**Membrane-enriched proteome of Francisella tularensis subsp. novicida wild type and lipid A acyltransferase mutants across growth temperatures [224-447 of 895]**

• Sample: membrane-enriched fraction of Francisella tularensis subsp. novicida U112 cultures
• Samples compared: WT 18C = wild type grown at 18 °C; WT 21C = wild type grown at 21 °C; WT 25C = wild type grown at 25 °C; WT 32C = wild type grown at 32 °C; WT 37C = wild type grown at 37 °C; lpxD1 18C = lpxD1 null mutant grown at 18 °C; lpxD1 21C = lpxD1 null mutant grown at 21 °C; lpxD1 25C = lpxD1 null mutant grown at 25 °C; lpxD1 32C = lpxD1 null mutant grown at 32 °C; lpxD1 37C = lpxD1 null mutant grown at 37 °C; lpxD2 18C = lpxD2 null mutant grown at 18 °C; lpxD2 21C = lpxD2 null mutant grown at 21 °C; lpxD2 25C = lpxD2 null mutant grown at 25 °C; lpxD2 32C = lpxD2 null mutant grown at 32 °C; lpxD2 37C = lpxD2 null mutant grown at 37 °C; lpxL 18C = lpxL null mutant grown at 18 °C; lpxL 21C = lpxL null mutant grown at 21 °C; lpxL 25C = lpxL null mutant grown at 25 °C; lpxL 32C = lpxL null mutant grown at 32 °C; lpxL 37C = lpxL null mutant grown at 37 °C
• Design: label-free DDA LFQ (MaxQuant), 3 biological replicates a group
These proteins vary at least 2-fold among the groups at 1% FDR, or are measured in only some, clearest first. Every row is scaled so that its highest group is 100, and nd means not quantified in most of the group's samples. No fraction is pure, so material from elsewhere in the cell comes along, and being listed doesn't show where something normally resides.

Symbol,Name,WT 18C,WT 21C,WT 25C,WT 32C,WT 37C,lpxD1 18C,lpxD1 21C,lpxD1 25C,lpxD1 32C,lpxD1 37C,lpxD2 18C,lpxD2 21C,lpxD2 25C,lpxD2 32C,lpxD2 37C,lpxL 18C,lpxL 21C,lpxL 25C,lpxL 32C,lpxL 37C
rplN,Large ribosomal subunit protein uL14,48,70,55,60,41,36,27,28,42,27,43,53,53,65,42,65,76,100,62,34
sspA,Stringent starvation protein A,57,40,35,48,100,82,89,67,61,nd,72,67,36,61,21,25,29,17,24,45
FTN_1382,Uncharacterized protein,35,30,100,12,14,19,38,98,55,52,40,23,71,32,68,42,50,70,40,32
FTN_0782,Uncharacterized protein,29,26,18,31,63,27,38,37,36,100,27,31,14,64,82,22,29,15,28,64
gpsA,Glycerol-3-phosphate dehydrogenase [NAD(P)+],27,15,35,nd,42,43,24,23,28,63,20,13,24,100,nd,21,22,nd,29,45
FTN_1006,"Transporter-associated protein, HlyC/CorC family",53,54,69,35,43,58,63,99,100,45,29,41,35,21,30,25,24,27,27,31
rplJ,Large ribosomal subunit protein uL10,41,65,74,44,34,30,33,38,68,25,40,54,69,47,16,51,74,86,100,35
sohB,Peptidase family S49 protein,91,79,63,59,42,52,62,100,67,33,41,65,69,19,38,49,50,50,33,22
FTN_1266,ABC-type transport system permease protein,59,68,53,23,24,88,72,90,100,nd,36,59,59,22,nd,44,54,63,54,28
FTN_1279,Uncharacterized protein,24,40,31,nd,nd,18,23,30,40,nd,25,32,31,100,nd,38,42,62,97,nd
ppa,Inorganic pyrophosphatase,30,17,20,12,26,6,10,8,7,12,25,18,17,100,18,23,11,12,21,57
pdxS,Pyridoxal 5'-phosphate synthase subunit PdxS,38,21,31,24,41,12,19,24,25,98,22,24,29,100,77,22,11,8,15,32
FTN_1178,Short-chain dehydrogenase,10,6,8,nd,nd,nd,14,nd,nd,nd,13,nd,11,100,nd,9,nd,nd,6,nd
infB,Translation initiation factor IF-2,64,65,61,58,35,62,60,62,55,27,88,84,52,65,41,75,100,78,65,39
deoD,Purine-nucleoside phosphorylase,16,12,25,9,10,11,15,19,19,23,8,8,55,100,12,12,nd,15,29,25
FTN_0072,LPS fatty acid acyltransferase,100,97,74,78,47,60,38,43,37,26,78,91,60,30,40,76,75,73,69,43
appC,Cytochrome bd-II terminal oxidase subunit I,36,49,42,72,94,81,80,79,90,35,38,46,65,48,15,45,42,39,58,100
rplL,Large ribosomal subunit protein bL12,71,55,44,44,37,21,28,29,60,21,34,43,41,85,13,83,66,73,100,32
ubiB,Probable protein kinase UbiB,100,64,53,59,46,63,44,61,45,26,80,70,46,20,40,65,48,48,34,39
rpsT,Small ribosomal subunit protein bS20,62,58,21,38,26,30,24,18,27,17,42,39,23,45,20,87,58,100,85,21
FTN_0960,Methylamine utilization protein MauE,100,61,35,40,45,79,46,50,33,25,76,66,35,18,34,72,57,50,36,43
dnaJ,Chaperone protein DnaJ,78,85,70,56,56,46,33,37,27,46,93,98,75,46,63,85,100,84,70,70
bcp,Bacterioferritin comigratory protein,24,24,23,34,57,79,63,41,47,64,26,28,22,100,46,26,19,18,29,59
rplF,Large ribosomal subunit protein uL6,54,59,57,41,25,40,33,35,79,43,45,50,61,59,22,65,63,92,100,29
rplE,Large ribosomal subunit protein uL5,43,65,67,32,36,30,35,31,62,21,37,54,60,41,20,59,84,73,100,35
pal,"Peptidoglycan-associated lipoprotein, OmpA family",37,39,55,51,54,37,38,58,56,49,37,45,49,56,44,75,87,100,96,97
FTN_0825,Aldo/keto reductase family protein,8,9,12,7,5,7,5,nd,nd,nd,10,4,16,100,nd,6,6,5,8,10
gplX,"Fructose-1,6-bisphosphatase",41,11,8,nd,11,4,13,5,4,27,11,11,8,100,nd,21,7,7,11,11
rpsB,Small ribosomal subunit protein uS2,55,83,69,47,35,36,40,35,48,28,49,68,65,58,29,71,95,98,100,31
rpsJ,Small ribosomal subunit protein uS10,53,85,77,62,43,41,37,42,61,25,55,67,68,67,26,71,96,100,94,46
FTN_1118,Lipoprotein,23,18,39,22,27,24,67,100,81,31,28,18,35,52,51,17,10,23,37,13
tsf,Elongation factor Ts,40,36,44,32,48,22,24,21,17,62,38,33,42,100,67,34,24,24,28,40
nuoB,NADH-quinone oxidoreductase subunit B,79,99,79,71,59,58,50,63,74,38,75,75,66,43,18,84,73,88,100,71
murG,UDP-N-acetylglucosamine--N-acetylmuramyl-(pentapeptide) pyrophosphoryl-undecaprenol N-acetylglucosamine transferase,31,37,52,95,61,28,25,42,59,61,32,43,37,54,83,24,70,75,100,68
leuC,3-isopropylmalate dehydratase large subunit,71,36,61,51,67,75,90,47,19,25,94,51,68,100,60,82,43,36,32,39
accB,Biotin carboxyl carrier protein of acetyl-CoA carboxylase,43,42,43,9,13,11,27,33,29,29,27,30,40,100,18,31,25,18,25,21
glmU,Bifunctional protein GlmU,43,33,34,35,64,20,22,22,20,100,36,33,47,70,48,37,36,30,39,74
FTN_1229,Cytokinin riboside 5-monophosphate phosphoribohydrolase,31,28,32,32,55,37,29,30,30,100,31,30,30,45,86,36,34,34,36,77
accA,Acetyl-coenzyme A carboxylase carboxyl transferase subunit alpha,57,81,67,34,43,65,62,56,54,33,62,75,55,30,27,74,100,83,60,41
dnaX,DNA polymerase III subunit gamma/tau,34,28,22,48,42,48,57,30,20,52,45,36,27,31,100,39,34,30,15,49
sodC,Superoxide dismutase,18,16,18,37,25,11,36,100,85,46,10,16,34,21,27,12,10,26,51,24
rpsM,Small ribosomal subunit protein uS13,51,71,66,62,44,45,34,39,43,30,51,62,59,72,47,60,86,100,95,39
FTN_1267,ATP-binding Cassette (ABC) superfamily protein,88,72,49,56,53,98,85,100,81,66,62,73,49,19,40,72,53,43,34,48
clpB,Chaperone protein ClpB,39,35,26,55,84,62,64,39,21,77,99,75,50,62,50,34,31,29,25,100
FTN_0088,Lactam utilization protein,38,26,33,nd,52,51,62,45,36,78,35,27,37,100,nd,28,20,8,29,55
FTN_0850,Transcriptional regulator,26,26,33,56,67,48,43,41,45,100,36,39,29,29,67,35,39,42,34,89
rpsE,Small ribosomal subunit protein uS5,56,78,80,61,53,43,43,43,63,28,50,69,78,70,19,69,84,100,83,46
FTN_1072,Beta-lactamase,30,26,21,43,66,35,41,36,28,100,32,27,22,76,84,22,15,17,18,46
atpG,ATP synthase gamma chain,100,94,80,52,52,42,40,50,63,25,79,83,59,28,24,84,76,73,85,58
glpT,Glycerol-3-phosphate transporter,91,89,100,36,23,94,63,75,31,28,66,94,54,49,34,58,69,55,74,16
FTN_1709,Amino acid-polyamine-organocation (APC) superfamily protein,94,81,73,81,59,100,74,96,60,34,64,75,52,20,44,55,59,45,42,50
FTN_0925,Uncharacterized protein,71,78,57,55,19,35,36,40,38,32,64,71,70,35,67,95,85,100,77,21
FTN_0936,Uncharacterized protein,100,90,60,31,58,25,35,43,45,nd,40,66,56,23,nd,62,58,64,64,29
FTN_1346,Inositol-1-monophosphatase,90,84,81,42,36,85,88,100,100,36,82,89,97,54,26,91,85,83,86,34
gltA,Citrate synthase,32,17,20,12,36,21,31,20,16,100,20,16,19,90,69,22,10,11,23,38
FTN_1534,Uncharacterized protein,35,40,33,nd,nd,78,87,100,61,nd,53,64,34,51,nd,34,35,28,28,nd
FTN_0958,"Peroxiredoxin, AhpC-TSA family protein",27,14,13,16,33,36,32,22,19,100,25,20,11,64,38,22,12,10,19,61
sucA,"2-oxoglutarate dehydrogenase complex, E1 component, 2-oxoglutarate decarboxylase",28,33,47,52,61,30,55,59,82,100,37,34,40,57,80,24,36,32,54,60
kdpA,Potassium-transporting ATPase potassium-binding subunit,29,57,44,18,17,69,76,48,100,47,20,54,61,21,34,43,63,40,70,28
FTN_1459,Short chain dehydrogenase,44,60,32,27,21,100,56,62,59,15,42,53,30,26,33,40,43,21,27,36
FTN_1613,"Peptidase, U61 family",25,35,43,56,87,69,85,100,81,nd,24,28,60,34,nd,32,28,33,42,34
FTN_0045,Uncharacterized protein,nd,24,33,nd,45,nd,nd,nd,nd,nd,nd,14,36,34,nd,18,56,35,100,67
FTN_0444,Uncharacterized protein,49,42,55,21,24,52,57,76,100,24,38,49,85,51,14,71,65,82,81,47
lptE,LPS-assembly lipoprotein LptE,27,39,51,55,66,35,38,46,38,27,45,40,100,40,20,38,53,89,49,69
metK,S-adenosylmethionine synthase,55,62,76,67,92,26,32,32,36,53,59,63,63,70,100,71,68,61,62,80
FTN_0885,"Proton-dependent oligopeptide transporter (POT) family protein, di-or tripeptide:H+ symporter",49,100,75,nd,nd,32,19,31,17,nd,55,43,79,27,nd,41,61,73,17,nd
carB,Carbamoyl-phosphate synthase large chain,32,20,18,14,43,24,37,29,24,100,31,22,18,55,60,30,10,13,14,25
FTN_0132,Uncharacterized protein,31,39,38,84,69,60,46,50,62,100,42,40,43,38,97,38,57,56,65,83
FTN_1049,Oxidoreductase,39,29,18,24,36,100,94,44,23,56,50,36,51,37,42,34,29,20,13,52
FTN_0150,YggT family protein,23,26,29,28,23,32,22,31,31,81,18,18,64,25,100,18,23,49,22,18
ugpQ,Glycerophosphoryl diester phosphodiesterase,31,34,27,39,58,23,34,36,36,100,32,36,25,63,77,28,26,28,30,43
yidC,Membrane protein insertase YidC,73,79,64,69,69,58,52,46,39,25,71,76,69,38,26,100,98,89,80,62
thrC,Threonine synthase,40,28,40,nd,29,16,37,15,11,47,49,29,100,80,41,46,35,39,42,54
uvrA,UvrABC system protein A,49,66,69,56,43,100,58,61,69,27,49,58,53,59,24,43,53,60,67,35
yjfH,tRNA/rRNA methyltransferase,36,48,46,25,33,100,69,58,82,nd,49,44,39,34,nd,46,59,48,48,30
FTN_1506,Pilus assembly protein,29,33,40,38,33,100,77,76,60,29,28,44,37,33,34,33,31,35,36,25
acnA,Aconitate hydratase,100,71,52,48,52,79,72,71,60,48,70,63,57,24,41,62,55,43,48,51
sdhC,"Succinate dehydrogenase, cytochrome b556",49,43,26,29,45,34,38,55,49,45,35,46,81,18,27,38,32,100,46,39
kpsC,Capsule polysaccharide export protein KpsC,93,100,48,32,23,68,52,37,72,54,57,87,70,41,nd,57,76,55,76,35
FTN_0545,"Glycosyl transferase, group 2",100,75,56,59,54,68,56,63,51,63,65,74,40,21,48,75,63,55,48,69
FTN_0326,Uncharacterized protein,16,16,41,nd,nd,20,50,32,73,nd,12,nd,100,nd,nd,nd,nd,55,55,nd
FTN_0267,Uncharacterized protein,80,74,69,100,52,60,46,48,22,28,82,80,46,34,66,58,43,51,47,41
FTN_1362,Uncharacterized protein,54,49,46,53,41,77,39,32,15,26,100,57,63,31,76,33,47,30,29,51
secG,Protein-export membrane protein SecG,13,42,37,nd,25,34,18,22,29,nd,30,25,62,nd,nd,20,23,100,42,35
sdhA,Succinate dehydrogenase flavoprotein subunit,87,71,45,35,42,70,66,72,100,42,75,66,49,27,20,61,48,60,74,48
tolB,Tol-Pal system protein TolB,43,50,59,77,71,75,75,84,100,72,40,49,54,67,93,57,58,71,73,55
ppdK,"Pyruvate, phosphate dikinase",100,59,66,66,71,37,35,38,23,55,95,76,61,65,60,99,77,56,52,88
FTN_0455,Protein-glutamate methylesterase,nd,42,34,64,79,39,36,56,80,68,nd,42,33,54,65,19,72,43,78,100
FTN_1444,Ornithine cyclodeaminase,43,28,45,36,39,58,83,30,36,55,38,40,48,100,24,40,15,30,42,49
gapA,Glyceraldehyde-3-phosphate dehydrogenase,45,22,24,11,23,13,26,22,17,34,36,25,24,100,24,36,16,13,18,27
FTN_1160,VacJ like lipoprotein,33,26,44,72,60,27,39,46,65,67,nd,nd,48,50,65,18,52,40,100,64
FTN_0410,Aminotransferase,39,22,25,31,51,22,35,18,13,73,35,23,27,100,62,49,22,25,34,75
wbtE,UDP-glucose/GDP-mannose dehydrogenase family protein,16,12,14,10,37,12,19,10,13,100,16,12,18,54,57,15,9,7,15,52
FTN_0051,Type IV / VI secretion system DotU domain-containing protein,31,55,88,nd,nd,18,29,52,70,nd,30,46,69,nd,nd,25,52,100,73,nd
groEL,Chaperonin GroEL,35,34,39,27,58,20,27,30,35,66,46,41,39,100,27,30,25,23,41,66
ilvB,Acetolactate synthase,46,34,40,42,70,55,60,36,28,100,39,45,42,75,53,49,31,26,29,87
FTN_1399,Uncharacterized protein,54,57,44,48,22,100,51,30,54,51,49,64,42,60,nd,74,86,76,63,30
trpC,Multifunctional fusion protein,73,77,57,58,49,98,79,80,62,49,96,100,49,29,37,82,86,62,48,45
gltB,Glutamate synthase domain 2,84,69,46,43,45,100,75,74,61,47,66,71,44,23,42,77,65,54,46,38
FTN_0180,Dienelactone hydrolase family protein,22,40,51,41,66,48,59,52,100,nd,27,34,51,58,56,33,46,67,85,67
FTN_1242,DedA family protein,44,54,57,90,43,21,33,46,34,41,31,38,74,43,54,45,56,100,80,64
atpH,ATP synthase subunit delta,100,87,66,55,49,33,40,58,91,26,71,72,64,18,27,75,75,70,65,61
FTN_1296,Sigma54 modulation protein,30,43,56,28,34,31,31,32,93,50,28,40,58,44,46,22,31,50,100,40
tig,Trigger factor,55,58,67,62,79,25,43,50,44,35,70,85,54,94,34,64,100,88,68,76
aroK,Shikimate kinase,37,53,56,71,95,31,34,40,26,35,50,53,66,61,23,47,77,66,50,100
bfr,Bacterioferritin,63,24,32,17,32,71,81,63,28,65,64,36,35,100,31,37,17,10,16,30
FTN_0392,"Transcriptional regulator, LysR family",22,31,35,62,45,47,56,70,100,52,34,33,37,23,nd,26,31,30,49,51
rplX,Large ribosomal subunit protein uL24,62,72,68,56,54,54,47,46,46,48,75,67,62,75,26,80,87,100,96,60
capB,Capsule biosynthesis protein CapB,76,59,57,54,55,89,83,100,78,52,54,58,46,23,36,60,46,55,55,68
fabl,Enoyl-[acyl-carrier-protein] reductase,60,51,54,32,44,28,34,27,24,42,59,50,69,69,34,89,76,65,58,100
cydC,ABC-type transport ATP-binding protein CydC,54,56,49,43,26,37,32,38,33,26,43,49,96,11,25,46,42,100,33,25
adhC,S-(hydroxymethyl)glutathione dehydrogenase,60,33,32,31,24,43,76,37,47,40,49,38,41,100,41,38,18,14,26,27
rplY,Large ribosomal subunit protein bL25,48,76,67,44,38,40,38,38,45,38,56,57,55,63,57,57,82,100,71,35
trpA,Tryptophan synthase alpha chain,78,49,32,nd,34,74,82,54,23,46,55,47,61,100,nd,49,27,16,15,22
FTN_0140,"ABC-type anion transport system, duplicated permease component",43,51,42,62,100,25,24,37,43,45,24,43,34,49,56,37,54,64,61,84
FTN_1079,Sugar porter (SP) family,94,69,49,45,38,72,80,100,81,64,55,68,37,27,23,56,51,53,54,48
FTN_0720,"Transcriptional regulator, IclR family",36,42,45,50,53,52,64,67,93,100,41,46,40,70,51,36,51,55,60,53
FTN_0983,Ribonucleoside-diphosphate reductase subunit beta,22,24,17,17,31,18,21,14,13,100,28,17,28,45,41,22,17,15,13,31
FTN_0828,Uncharacterized protein,48,47,34,29,42,36,38,28,28,100,52,55,41,61,57,27,17,17,23,34
FTN_1154,"Type I restriction-modification system, subunit S",19,22,27,nd,nd,nd,19,nd,60,nd,64,100,84,35,nd,nd,22,27,63,nd
thrS,Threonine--tRNA ligase,48,35,48,39,71,16,28,24,31,48,38,31,59,100,38,37,26,28,37,63
FTN_1367,Uncharacterized protein,44,54,41,100,88,69,46,42,40,75,67,53,50,61,97,56,78,91,55,99
ruvB,Holliday junction branch migration complex subunit RuvB,58,45,36,59,58,100,88,50,22,68,79,65,52,51,57,57,57,47,35,59
clpP,ATP-dependent Clp protease proteolytic subunit,37,33,51,33,52,16,24,29,27,39,37,37,53,100,45,38,36,40,40,49
FTN_0205,DUF58 domain-containing protein,100,76,53,27,27,75,62,79,79,66,67,86,50,17,67,67,59,46,45,36
parC,DNA topoisomerase 4 subunit A,31,36,35,49,46,100,65,76,79,28,37,37,29,37,18,34,36,39,42,37
FTN_1454,NAD/FAD-binding protein,79,93,87,46,35,82,69,80,52,67,68,80,100,28,nd,57,69,53,45,26
pyrF,Orotidine 5-phosphate decarboxylase,23,nd,16,nd,28,16,29,14,21,21,19,14,11,100,18,21,nd,nd,14,45
accD,Acetyl-coenzyme A carboxylase carboxyl transferase subunit beta,62,71,68,48,40,68,53,61,45,31,72,73,64,27,35,73,100,79,65,45
FTN_0819,"6-hydroxymethyl-7,8-dihydropterin pyrophosphokinase/dihydropteroate synthase",46,44,82,15,34,100,92,77,54,nd,44,41,61,29,nd,38,30,24,26,52
FTN_1405,ATP-binding cassette (ABC) superfamily protein,100,83,57,64,59,78,51,53,44,45,69,82,52,19,36,69,64,56,43,61
aroE,Shikimate dehydrogenase (NADP(+)),29,29,20,23,50,100,59,31,15,80,60,26,36,34,44,39,35,18,14,42
FTN_0185,Outer membrane protein,23,41,26,39,52,33,27,25,28,31,23,32,32,41,100,25,36,39,27,30
tpiA,Triosephosphate isomerase,nd,nd,nd,100,91,nd,nd,nd,nd,nd,17,15,13,44,nd,nd,nd,nd,nd,77
FTN_0118,"Serine peptidase, S49 family",37,56,59,63,31,29,37,47,45,32,36,62,93,31,nd,39,65,100,34,28
FTN_1269,Uncharacterized protein,37,59,40,48,30,70,100,81,92,56,37,94,61,38,23,57,93,53,47,40
FTN_1109,Rhodanese-like family protein,32,18,36,25,70,40,44,32,31,68,42,43,30,100,41,30,13,18,33,73
FTN_0426,Uncharacterized protein,29,32,41,30,36,100,70,64,69,39,58,25,40,26,32,40,19,19,29,20
FTN_1408,Mg-dependent DNase,23,30,33,100,nd,38,31,29,64,nd,32,34,27,78,nd,32,46,32,75,67
FTN_0932,"ABC transporter, ATP-binding protein",100,98,79,82,55,35,36,49,49,36,74,80,64,28,29,76,88,76,64,64
rpsL,Small ribosomal subunit protein uS12,47,72,48,100,86,63,30,24,41,34,61,60,31,74,76,53,79,35,80,58
rplB,Large ribosomal subunit protein uL2,58,87,80,54,52,40,39,37,71,39,51,74,74,93,56,65,97,98,100,50
FTN_0133,Ribonuclease II family protein,67,88,73,53,52,26,30,40,34,27,56,80,46,58,58,84,100,89,65,36
FTN_1749,Acyltransferase,100,94,56,69,66,62,49,50,59,47,61,78,57,25,42,81,73,61,76,69
FTN_0634,"Oxidoreductase, short chain dehydrogenase/reductase family",58,57,53,37,48,100,75,84,96,45,68,82,52,53,45,69,60,58,51,26
mdh,Malate dehydrogenase,53,32,49,15,32,18,40,37,40,35,47,32,57,100,14,56,34,24,40,37
rpsC,Small ribosomal subunit protein uS3,68,65,59,50,36,36,34,31,52,40,55,54,52,78,43,90,81,89,100,38
parA,"Chromosome partition protein A, ATPase",46,34,22,69,58,43,56,29,19,44,59,50,43,49,39,52,44,37,35,100
infA,Translation initiation factor IF-1,47,74,90,96,100,74,77,74,82,27,71,88,77,93,16,59,94,82,83,96
serC,Phosphoserine aminotransferase,30,17,29,21,46,15,36,18,23,58,24,23,39,100,33,27,15,15,38,75
ilvC,Ketol-acid reductoisomerase (NADP(+)),64,37,42,26,59,27,37,27,15,54,74,42,39,100,33,70,38,23,33,100
FTN_1024,RmuC family protein,100,76,56,66,55,91,73,90,64,91,80,86,47,19,55,91,78,74,49,70
gshB,Glutathione synthetase,41,35,29,31,24,100,50,39,47,26,27,29,33,22,32,25,41,26,36,22
FTN_1448,Uncharacterized protein,64,45,34,44,72,100,98,63,25,58,63,51,39,64,53,51,50,42,25,70
kdpB,Potassium-transporting ATPase ATP-binding subunit,64,64,55,60,59,94,78,100,79,44,49,60,45,25,39,55,48,50,51,59
FTN_0917,Serine-type D-Ala-D-Ala carboxypeptidase,29,42,42,35,38,84,76,88,100,44,41,43,47,41,34,38,46,52,49,38
FTN_0039,Uncharacterized protein,28,44,42,77,97,19,31,31,56,32,25,34,53,45,15,39,51,67,100,85
FTN_0963,NAD-dependent aldehyde dehydrogenase,25,17,20,nd,30,nd,20,33,35,50,15,10,37,100,28,21,12,21,34,44
FTN_0300,"Glycosyl transferase, group 2",87,82,73,88,70,36,38,46,38,43,60,71,59,37,100,79,77,88,76,71
glmM,Phosphoglucosamine mutase,34,19,24,25,55,42,44,30,16,100,34,16,23,77,41,27,11,14,19,61
ftsA,Cell division protein FtsA,56,46,51,83,100,50,66,49,34,63,64,71,52,83,76,70,81,69,50,89
gltX,Glutamate--tRNA ligase,33,20,24,17,29,11,16,13,12,40,20,17,28,100,39,32,16,19,29,55
lpdA,Dihydrolipoyl dehydrogenase,41,44,57,25,21,31,64,77,100,43,45,43,71,23,39,39,48,54,61,32
FTN_0109,Uncharacterized protein,38,42,62,70,75,71,63,100,83,30,45,46,59,61,25,51,47,54,64,65
FTN_0872,Small conductance mechanosensitive ion channel (MscS) family protein,100,88,61,99,64,86,61,54,39,35,78,76,50,24,38,68,64,59,48,55
FTN_1273,Long chain fatty acid CoA ligase,43,88,72,47,57,36,43,46,57,71,43,62,66,21,58,44,100,85,68,49
FTN_1734,Uncharacterized protein,29,44,53,80,95,32,33,39,34,64,48,47,71,59,78,41,40,74,50,100
FTN_0364,Sensory box protein,20,42,40,66,62,29,39,60,64,100,28,35,32,63,78,23,34,40,56,51
rpoD,RNA polymerase sigma factor RpoD,61,63,58,58,66,43,41,39,37,63,65,66,63,74,91,82,100,89,97,70
FTN_0119,Uncharacterized protein,84,58,36,9,20,38,40,25,11,41,57,47,32,100,21,68,36,41,45,30
FTN_0546,Dolichyl-phosphate-mannose-protein mannosyltransferase family protein,52,69,60,91,71,62,60,61,50,40,51,57,61,26,48,100,80,87,86,86
dnaK,Chaperone protein DnaK,50,32,32,13,32,27,21,25,21,38,61,28,34,100,34,44,30,23,35,59
FTN_0204,MoxR-like ATPase,58,49,38,55,44,84,78,39,16,66,100,73,50,50,45,55,48,38,26,54
deoB,Phosphopentomutase,38,24,12,12,24,44,51,22,14,54,38,20,16,100,33,30,14,6,9,34
thrA,Bifunctional aspartokinase/homoserine dehydrogenase,58,44,55,46,60,60,60,41,27,93,67,60,56,88,96,80,59,53,64,100
maeA,NAD-dependent malic enzyme,34,44,47,32,45,25,32,47,62,67,28,32,45,62,42,32,34,35,100,52
FTN_0208,Hypothetical membrane protein with von Willebrand factor type A domain,69,56,49,86,87,100,67,61,39,64,81,76,49,33,96,94,80,66,49,72
mfd,Transcription-repair-coupling factor,20,32,36,26,27,35,47,53,100,26,23,29,34,23,21,24,33,35,46,29
nuoA,NADH-quinone oxidoreductase subunit A,93,87,81,80,76,98,79,100,93,25,79,96,55,30,11,57,61,52,66,65
FTN_0275,Uncharacterized protein,38,41,41,69,58,58,61,84,100,88,37,41,43,43,83,44,44,51,61,50
FTN_0424,UPF0102 protein FTN_0424,66,89,35,nd,nd,66,65,38,21,nd,75,94,72,50,nd,91,100,76,28,nd
leuS,Leucine--tRNA ligase,31,21,20,nd,34,12,16,17,18,47,23,14,35,100,34,38,15,20,24,63
FTN_1433,Uncharacterized protein,36,46,48,63,62,41,44,60,57,60,36,42,57,34,100,42,45,56,71,58
FTN_0728,Predicted Co/Zn/Cd cation transporter,57,52,52,64,44,56,62,100,83,84,51,53,68,29,83,50,44,76,42,58
nupC,Nucleoside permease NUP family protein,22,56,72,58,44,36,34,44,35,28,29,47,100,44,59,35,56,91,57,51
FTN_1016,Uncharacterized protein,18,nd,43,nd,36,33,30,33,25,100,12,nd,52,83,65,21,nd,23,30,52
ndk,Nucleoside diphosphate kinase,66,32,26,16,52,28,22,16,9,65,48,25,28,100,47,53,21,22,29,72
fimV,"Type IV pili, pilus assembly protein",46,46,48,95,100,54,67,83,64,68,44,59,48,32,97,52,54,48,32,84
kdtA,3-deoxy-D-manno-octulosonic acid transferase,61,69,50,100,99,41,54,70,93,87,39,59,39,31,82,52,51,65,59,83
FTN_0915,Uncharacterized protein,60,85,72,nd,72,26,30,48,nd,nd,53,57,72,100,nd,62,65,66,61,75
mdaB,NADPH-quinone reductase (Modulator of drug activity B),32,46,41,79,71,62,44,51,38,83,30,34,100,81,51,20,46,20,33,80
FTN_1547,Ancillary SecYEG translocon subunit,64,60,62,66,69,100,91,93,65,30,49,59,65,33,38,67,58,68,64,51
FTN_0307,Pilus assembly protein,75,65,52,48,48,78,81,68,52,31,55,66,60,26,nd,100,77,82,55,45
mnmG,tRNA uridine 5-carboxymethylaminomethyl modification enzyme MnmG,29,40,40,33,36,41,20,27,44,56,32,52,38,100,31,42,60,50,61,39
FTN_1447,Uncharacterized protein,86,56,99,49,36,69,76,97,79,68,72,72,67,53,33,86,90,90,100,27
FTN_0471,NADPH-dependent FMN reductase,50,43,64,40,78,52,47,25,34,49,71,43,100,74,26,56,35,29,52,69
rpsS,Small ribosomal subunit protein uS19,44,66,88,69,44,44,32,37,33,61,51,61,45,88,73,60,84,88,100,40
secD,Protein translocase subunit SecD,73,89,90,64,62,59,71,88,81,25,58,82,95,53,34,94,100,97,94,66
FTN_0964,Dehydrogenase,22,20,21,nd,13,nd,12,16,10,100,28,20,29,87,40,20,15,19,27,20
gatA,Glutamyl-tRNA(Gln) amidotransferase subunit A,52,36,33,27,74,17,36,32,17,31,38,35,54,92,32,44,19,21,41,100
FTN_1097,Isochorismatase family protein,nd,nd,19,nd,nd,nd,16,22,100,nd,nd,nd,16,nd,nd,nd,nd,nd,30,nd
FTN_1254,Uncharacterized protein,42,46,41,56,70,100,63,54,69,46,47,47,30,26,58,40,48,45,53,54
mglB,"Macrophage growth locus, subunit B",54,63,50,100,92,50,43,57,39,26,50,62,60,75,44,52,43,47,47,87
FTN_0312,Drug:H+ antiporter-1 (DHA1) family protein,42,58,55,83,64,73,75,100,64,58,35,50,32,34,83,37,40,53,46,57
galU,UTP--glucose-1-phosphate uridylyltransferase,53,31,34,87,77,40,84,44,36,75,79,43,49,80,67,71,49,42,34,100
pilC,Type IV pili polytopic inner membrane protein,78,100,76,74,63,36,42,60,56,47,68,84,64,28,33,89,93,89,65,70
FTN_0765,Choloylglycine hydrolase family protein,57,79,83,95,65,31,32,44,46,57,58,74,67,100,70,64,84,78,83,71
era,GTPase Era,28,36,33,28,27,63,68,60,100,24,26,40,40,38,23,35,46,40,53,20
trpS,Tryptophanyl-tRNA synthetase,27,nd,22,nd,43,21,16,nd,15,74,28,nd,20,69,100,33,29,26,22,41
bamA,Outer membrane protein assembly factor BamA,47,43,50,83,66,36,34,52,58,89,43,43,62,34,100,54,71,85,68,66
rpsG,Small ribosomal subunit protein uS7,45,65,55,71,56,45,33,34,42,40,48,55,52,79,53,56,83,97,100,45
FTN_1522,Subunit of DnaJ/DnaK/GrpE: chaperone with DnaK heat shock protein,43,51,47,75,77,66,46,45,35,42,89,100,38,56,66,47,63,67,74,80
FTN_0017,Phage integrase,32,28,32,51,73,32,30,25,44,100,34,50,23,29,80,24,40,34,39,85
FTN_1012,Small conductance mechanosensitive ion channel family protein,38,29,29,62,43,32,32,65,100,64,35,39,66,21,nd,29,28,50,40,39
FTN_0721,Uncharacterized protein,36,43,33,74,94,71,58,53,57,79,47,48,37,43,69,45,41,52,48,100
FTN_0157,Uncharacterized protein,97,100,72,51,83,79,70,39,61,29,63,84,49,27,44,70,76,36,64,66
FTN_0134,Carboxylesterase/phospholipase family protein,52,68,45,53,41,45,39,29,19,83,66,47,100,59,61,68,80,70,41,43
argS,Arginine--tRNA ligase,12,17,53,63,100,22,27,27,36,78,34,13,28,74,36,21,17,44,36,70
comL,Outer membrane protein assembly factor BamD,29,39,59,100,88,30,44,62,61,42,30,36,59,56,23,49,54,63,65,78
fabD,Malonyl CoA-acyl carrier protein transacylase,26,20,30,7,27,13,16,19,19,87,21,13,22,100,37,21,11,20,40,62
FTN_0137,Uncharacterized protein,45,69,55,100,74,29,39,48,58,53,48,62,47,59,65,47,79,65,59,59
prlC,Oligopeptidase A,43,20,18,20,34,31,40,21,12,71,38,18,28,100,39,26,13,16,22,51
FTN_0430,Type IV secretion system putative lipoprotein virB7,44,64,73,78,72,52,64,71,80,27,56,65,66,68,14,64,88,100,79,94
fopA,OmpA family protein,60,46,77,88,83,35,33,60,49,48,60,52,73,100,43,82,89,97,89,98